Mouse embryonic fibroblast proteome after Bpgm knockdown and hyperosmotic sucrose stress (1 to 276 of 830)

Mouse embryonic fibroblasts were transfected with siRNA against Bpgm or with a mock siRNA, then kept in normal medium (about 280 mosm/L) or in medium made hyperosmotic with sucrose (450 mosm/L) for 24 h. BPGM (2,3-bisphosphoglycerate mutase) makes 2,3-bisphosphoglycerate, a glycolytic side product best known for lowering haemoglobin's oxygen affinity in red cells. Here it is studied for a possible role in glucose metabolism and oxidative stress outside red cells. Hyperosmotic stress activates the NADPH-consuming polyol pathway and classic osmo-adaptive genes.

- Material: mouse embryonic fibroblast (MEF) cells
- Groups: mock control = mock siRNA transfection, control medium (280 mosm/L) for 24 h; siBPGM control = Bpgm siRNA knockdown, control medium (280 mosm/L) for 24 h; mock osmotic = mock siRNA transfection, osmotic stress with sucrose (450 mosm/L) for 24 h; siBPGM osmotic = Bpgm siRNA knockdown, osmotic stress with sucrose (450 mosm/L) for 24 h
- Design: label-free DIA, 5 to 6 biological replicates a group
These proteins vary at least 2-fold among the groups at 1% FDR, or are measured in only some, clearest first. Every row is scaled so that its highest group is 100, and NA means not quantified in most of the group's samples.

| symbol | mock control | siBPGM control | mock osmotic | siBPGM osmotic |
| --- | --- | --- | --- | --- |
| Ptgs2 | 2 | 3 | 100 | 90 |
| Akr1b1 | 5 | 5 | 84 | 100 |
| Slc38a2 | 7 | 4 | 97 | 100 |
| Tmem59 | 7 | 6 | 91 | 100 |
| Col1a1 | 97 | 100 | 9 | 9 |
| Laptm4a | 6 | 5 | 98 | 100 |
| Itm2b | 5 | 3 | 88 | 100 |
| Flt1 | NA | 4 | 88 | 100 |
| Vnn1 | 11 | 10 | 100 | 88 |
| Col2a1 | 94 | 100 | 7 | 5 |
| Tmem176b | 10 | 13 | 91 | 100 |
| Stom | 12 | 13 | 98 | 100 |
| Tax1bp1 | 8 | 7 | 95 | 100 |
| Igfbp7 | 8 | 8 | 85 | 100 |
| Serpine1 | 11 | 9 | 75 | 100 |
| Itm2c | NA | 2 | 85 | 100 |
| Sqstm1 | 14 | 16 | 92 | 100 |
| Epha2 | 18 | 19 | 98 | 100 |
| Mafk | 10 | 13 | 100 | 93 |
| Sdcbp | 16 | 17 | 82 | 100 |
| Ctsl | 8 | 9 | 78 | 100 |
| Slc6a6 | 15 | 19 | 88 | 100 |
| Atp1b1 | 21 | 22 | 100 | 96 |
| Slc2a1 | 19 | 23 | 96 | 100 |
| Thbs1 | 19 | 29 | 100 | 97 |
| Gsta2/Gsta1 | 5 | NA | 82 | 100 |
| App | 18 | 16 | 92 | 100 |
| Ctsd | 24 | 21 | 90 | 100 |
| Map1lc3a/Map1lc3b | 19 | 19 | 98 | 100 |
| Nrp2 | 11 | 15 | 100 | 99 |
| Atp1a1 | 29 | 26 | 100 | 88 |
| Cpd | 23 | 22 | 86 | 100 |
| Slc23a2 | 6 | 9 | 92 | 100 |
| Nbr1 | 14 | 17 | 100 | 81 |
| Plat | 11 | 11 | 87 | 100 |
| Ccn1 | 12 | 13 | 100 | 98 |
| Grn | 8 | 7 | 100 | 98 |
| H2-K1 | 7 | 18 | 70 | 100 |
| Cobll1 | 29 | 27 | 93 | 100 |
| Tapbp | 16 | 34 | 94 | 100 |
| Tagln | 32 | 100 | 14 | 38 |
| Zc3h11a | 27 | 24 | 94 | 100 |
| Tgoln1 | 14 | 13 | 98 | 100 |
| Nagpa | 12 | 23 | 86 | 100 |
| Atp6ap1 | 19 | 22 | 94 | 100 |
| Atp1b3 | 33 | 29 | 100 | 89 |
| Rnf128 | 7 | NA | 71 | 100 |
| Sod3 | 17 | 12 | 100 | 91 |
| Mcam | 28 | 24 | 100 | 96 |
| Pc | 27 | 29 | 100 | 99 |
| Bicc1 | 100 | 89 | 21 | 16 |
| Col3a1 | 90 | 100 | 22 | 20 |
| Igf2r | 30 | 29 | 100 | 94 |
| Hmox1 | 20 | 25 | 88 | 100 |
| Map1lc3b | NA | 18 | 100 | 91 |
| Mfge8 | 29 | 32 | 92 | 100 |
| Maff | NA | 18 | 100 | 93 |
| Fzd6 | 12 | 28 | 90 | 100 |
| Plxnb2 | 32 | 33 | 95 | 100 |
| Atp1a2/Atp1a1 | 34 | 29 | 100 | 93 |
| Pdpn | 18 | 13 | 100 | 92 |
| Mid1ip1 | 100 | 94 | 23 | 18 |
| Nfat5 | 11 | 12 | 100 | 93 |
| Sdc4 | 36 | 22 | 100 | 90 |
| Ubtd1 | 13 | 11 | 79 | 100 |
| Nupr1 | 16 | 18 | 88 | 100 |
| Hspa4l | 32 | 29 | 79 | 100 |
| Slc12a2 | 31 | 32 | 100 | 97 |
| Chka | NA | 13 | 100 | 94 |
| Sema3c | 28 | 27 | 90 | 100 |
| Psap | 7 | 9 | 92 | 100 |
| Anln | 30 | 32 | 88 | 100 |
| C4b | 13 | 12 | 100 | 91 |
| Kpna2 | 37 | 33 | 100 | 100 |
| Fosl2 | 27 | 21 | 100 | 88 |
| Epha4 | 11 | 14 | 74 | 100 |
| Col6a2 | 100 | 93 | 19 | 27 |
| Dnajb6 | 31 | 26 | 91 | 100 |
| Tgm2 | 96 | 100 | 35 | 29 |
| Antxr2 | 13 | 19 | 96 | 100 |
| Gabarapl2 | 22 | 18 | 93 | 100 |
| Dpp7 | 28 | 26 | 95 | 100 |
| Col6a1 | 100 | 100 | 32 | 30 |
| Slc4a2 | 27 | 23 | 100 | 90 |
| Pnpla6 | 20 | 28 | 97 | 100 |
| Lmbrd1 | NA | 12 | 100 | 78 |
| Ftl1 | 24 | 20 | 100 | 92 |
| Tagln2 | 80 | 100 | 38 | 38 |
| Cyp51a1 | 40 | 41 | 100 | 98 |
| Dsp | 30 | 30 | 99 | 100 |
| Atp6ap2 | 14 | 18 | 89 | 100 |
| Fosl1 | 27 | 18 | 98 | 100 |
| Abcc5 | 20 | 26 | 99 | 100 |
| Rab7a | 37 | 37 | 100 | 92 |
| Rdh13 | 22 | 26 | 100 | 91 |
| Asah1 | 33 | 34 | 93 | 100 |
| Alad | 84 | 100 | 36 | 31 |
| Stau2 | 100 | 96 | 22 | 21 |
| Map7d1 | 95 | 100 | 36 | 30 |
| Adgrg1 | 12 | 12 | 100 | 81 |
| Saraf | 26 | 15 | 100 | 76 |
| Hspa13 | 26 | 32 | 89 | 100 |
| Tpx2 | 40 | 33 | 96 | 100 |
| Fhl3 | 100 | 92 | 27 | 31 |
| Zyx | 87 | 100 | 32 | 33 |
| Synpo | 85 | 100 | NA | 19 |
| Fth1 | 18 | 21 | 100 | 96 |
| Eps8 | 35 | 30 | 100 | 90 |
| Tnfaip3 | 20 | 23 | 100 | 100 |
| Nsd2 | 100 | 93 | 21 | 29 |
| Nedd4l | 34 | 32 | 96 | 100 |
| Atg3 | 100 | 49 | 18 | 23 |
| Tnfrsf1b | 23 | 20 | 94 | 100 |
| Ckap2 | 38 | 36 | 97 | 100 |
| Kif22 | 39 | 31 | 93 | 100 |
| Znf622 | 32 | 30 | 82 | 100 |
| Tfrc | 43 | 48 | 88 | 100 |
| Cd9 | 20 | 14 | 51 | 100 |
| Por | 44 | 50 | 100 | 93 |
| Fah | 100 | 66 | 29 | 24 |
| Neo1 | 18 | NA | 90 | 100 |
| Lipa | 35 | 29 | 87 | 100 |
| Fv4 | 9 | 50 | 83 | 100 |
| Csrp1 | 59 | 100 | 30 | 42 |
| Serinc1 | 14 | 14 | 98 | 100 |
| Ctsa | 35 | 39 | 100 | 98 |
| Aurka | 26 | 25 | 100 | 98 |
| Cnnm4 | 45 | 25 | 97 | 100 |
| Ero1a | 39 | 43 | 84 | 100 |
| Cnn2 | 83 | 100 | 33 | 41 |
| Tpm1 | 79 | 100 | 32 | 35 |
| Sco2 | 24 | 33 | 92 | 100 |
| Jpt2 | 100 | 98 | 38 | 42 |
| Hk1 | 39 | 43 | 95 | 100 |
| Sorbs1 | 26 | 13 | 100 | 76 |
| Irgm1 | 33 | 43 | 100 | 96 |
| Nxn | 96 | 100 | 38 | 37 |
| Fstl1 | 79 | 100 | 29 | 38 |
| Kgd4 | 10 | 88 | 95 | 100 |
| Cst3 | 31 | 30 | 83 | 100 |
| Pold3 | 100 | 77 | 31 | 22 |
| Plxdc2 | 15 | 26 | 100 | 67 |
| H2-D1 | 25 | 40 | 80 | 100 |
| Prpf38b | 48 | 41 | 100 | 94 |
| Tor1aip2 | 36 | 36 | 96 | 100 |
| Pold1 | 91 | 100 | 41 | 30 |
| Gla | 22 | 13 | 90 | 100 |
| Pnn | 49 | 46 | 99 | 100 |
| Tpp1 | 33 | 37 | 92 | 100 |
| Sema4b | 17 | 22 | 81 | 100 |
| Ptp4a1 | 26 | 26 | 100 | 84 |
| Calcoco1 | 27 | 26 | 94 | 100 |
| Numbl | 12 | 71 | NA | 100 |
| Slc6a9 | NA | 17 | 100 | 90 |
| Dpysl5 | 90 | 100 | 32 | 27 |
| Tpm2 | 98 | 100 | 40 | 36 |
| Hpf1 | 100 | 89 | 33 | 27 |
| Cdk6 | 100 | 86 | 32 | 40 |
| Acot13 | 32 | 36 | 100 | 87 |
| Znf385a | 100 | 96 | 38 | 31 |
| Gls | 44 | 44 | 95 | 100 |
| Ptcd1 | 24 | 26 | 100 | 89 |
| Galnt7 | 32 | 27 | 100 | 86 |
| Sh3bp1 | 100 | 83 | 34 | 37 |
| Ifrd1 | 28 | 36 | 100 | 97 |
| Morc2a | 38 | 41 | 88 | 100 |
| Sgpl1 | 38 | 42 | 88 | 100 |
| Gmpr2 | 100 | 57 | 28 | 18 |
| Plk1 | 41 | 38 | 89 | 100 |
| Tmem106b | 40 | 37 | 100 | 86 |
| Lpp | 90 | 100 | 38 | 43 |
| Slc16a1 | 47 | 31 | 93 | 100 |
| Gtf2i | 100 | 87 | 54 | 43 |
| Timp3 | 18 | 22 | 92 | 100 |
| Nup50 | 40 | 46 | 96 | 100 |
| Q6PIU9 | 90 | 100 | 36 | 25 |
| Rbpj | 32 | 34 | 86 | 100 |
| Papola | 100 | 97 | 34 | 38 |
| Pld3 | 35 | 40 | 95 | 100 |
| Actg2/Acta1 | 19 | 100 | 26 | 48 |
| Aplp2 | 18 | 11 | 95 | 100 |
| Rnf213 | 80 | 100 | 39 | 45 |
| Acta1 | 39 | 100 | 10 | 50 |
| Tnc | 28 | 37 | 100 | 92 |
| Lamp2 | 38 | 31 | 82 | 100 |
| Gtse1 | 39 | 40 | 100 | 100 |
| Pkn1 | 80 | 100 | 34 | 46 |
| Kdm3a | 25 | 31 | 80 | 100 |
| Utp23 | 29 | 43 | 100 | 87 |
| Ltbp3 | 100 | 84 | 45 | 22 |
| Pold2 | 87 | 100 | 38 | 29 |
| Nrp1 | 25 | 21 | 100 | 72 |
| Vma12 | 27 | 30 | 89 | 100 |
| Thrap3 | 49 | 49 | 100 | 95 |
| Mta1 | 98 | 100 | 53 | 37 |
| Gstm2 | 96 | 100 | 33 | 51 |
| Spen | 27 | 27 | 97 | 100 |
| Mcrip1 | 84 | 100 | 27 | 28 |
| Gnpnat1 | 100 | 53 | 21 | 23 |
| Efnb1 | 100 | 79 | 25 | 29 |
| Gdi1 | 100 | 84 | 44 | 34 |
| Jak1 | 37 | 40 | 98 | 100 |
| Zc2hc1a | 89 | 100 | 34 | 32 |
| Tubb6 | 100 | 84 | 43 | 41 |
| Spats2 | 92 | 100 | 45 | 44 |
| Atxn10 | 100 | 87 | 41 | 47 |
| Il6st | 41 | 36 | 100 | 98 |
| Klf3 | 18 | NA | 72 | 100 |
| Tmx2 | 28 | 42 | 100 | 96 |
| Txndc17 | 89 | 100 | 34 | 39 |
| Cdh3 | 100 | 95 | 51 | 38 |
| Ensa | 100 | 100 | 40 | 35 |
| Ddx10 | 41 | 44 | 100 | 99 |
| Maged1 | 98 | 100 | 39 | 46 |
| Acot9 | 61 | 44 | 100 | 94 |
| Mfsd1 | 17 | 20 | 100 | 70 |
| Egln1 | 92 | 100 | 47 | 22 |
| Gmpr | 100 | 95 | 32 | 36 |
| Pfas | 96 | 100 | 48 | 46 |
| Sh3bgrl | 100 | 93 | 33 | 32 |
| Lonp1 | 50 | 53 | 100 | 98 |
| Rbms2 | 100 | 90 | 39 | 36 |
| Rell1 | 23 | 19 | 100 | 92 |
| Pdpk1 | 73 | 100 | 21 | 22 |
| Rsrp1 | 15 | NA | 100 | 84 |
| Hspbap1 | 100 | 86 | 35 | 46 |
| Zdhhc20 | 30 | 30 | 100 | 97 |
| Lss | 49 | 46 | 97 | 100 |
| Kif15 | 100 | 82 | 30 | 42 |
| Suv39h2 | 40 | 23 | 92 | 100 |
| Kif20a | 50 | 40 | 92 | 100 |
| Junb | 37 | 42 | 100 | 94 |
| Umps | 100 | 100 | 48 | 52 |
| Riok2 | 100 | 91 | 35 | 33 |
| Dnajc5 | 17 | 15 | 51 | 100 |
| Fdft1 | 29 | 32 | 79 | 100 |
| Sumf1 | 34 | 41 | 100 | 92 |
| Larp1 | 100 | 91 | 52 | 49 |
| Tradd | 100 | 52 | 25 | 42 |
| Aff4 | 38 | 39 | 100 | 85 |
| Nxf1 | 51 | 50 | 99 | 100 |
| Slc35f6 | 36 | 30 | 100 | 88 |
| Gorasp2 | 100 | 72 | 29 | 36 |
| Sh3glb1 | 100 | 95 | 39 | 36 |
| Neu1 | 29 | 29 | 82 | 100 |
| B4galt5 | 25 | 62 | 100 | 82 |
| Egfr | 50 | 45 | 100 | 86 |
| Bola2 | 96 | 100 | 25 | 37 |
| Snx8 | 42 | 51 | 100 | 95 |
| Rras2 | 45 | 40 | 100 | 99 |
| Psme2 | 98 | 100 | 42 | 51 |
| Kif23 | 54 | 46 | 96 | 100 |
| Rtn3 | 39 | 46 | 95 | 100 |
| Cnbp | 100 | 99 | 46 | 43 |
| Nagk | 71 | 100 | 23 | 30 |
| Hint1 | 98 | 100 | 43 | 41 |
| Ak4 | 24 | 38 | 78 | 100 |
| Nab1 | 99 | 100 | 28 | 36 |
| Rab9a | 41 | 45 | 100 | 87 |
| Chst14 | 94 | 100 | 27 | 26 |
| Sqle | 30 | 31 | 96 | 100 |
| Crip1 | 77 | 100 | 18 | 35 |
| Osgep | 100 | 92 | 42 | 43 |
| Ly9 | 28 | 25 | 87 | 100 |
| Stat1 | 58 | 100 | 42 | 37 |
| Knstrn | 100 | 99 | 39 | 49 |
| Ddx24 | 47 | 44 | 100 | 98 |
| Mcmbp | 94 | 100 | 36 | 51 |
| Vangl1 | 39 | 37 | 98 | 100 |
| Tinagl1 | 35 | 30 | 92 | 100 |
| Fam114a1 | 100 | 98 | 47 | 31 |
| Utp18 | 49 | 47 | 100 | 87 |
| Csrp2 | 94 | 100 | 37 | 46 |
| Fhod1 | 100 | 77 | 26 | 32 |
| Rbm27 | 48 | 46 | 93 | 100 |
| Rhob | 48 | 30 | 97 | 100 |

The strongest differences follow the osmotic treatment rather than the knockdown. Aldose reductase (Akr1b1, the first enzyme of the polyol pathway), the taurine transporter Slc6a6, the amino acid transporter Slc38a2 and COX-2 (Ptgs2) rise sharply under sucrose in both mock and knockdown cells, as do autophagy and lysosomal proteins such as Sqstm1, LC3, cathepsin L and cathepsin D. Collagen I and II chains fall to about a tenth of their level under the same conditions.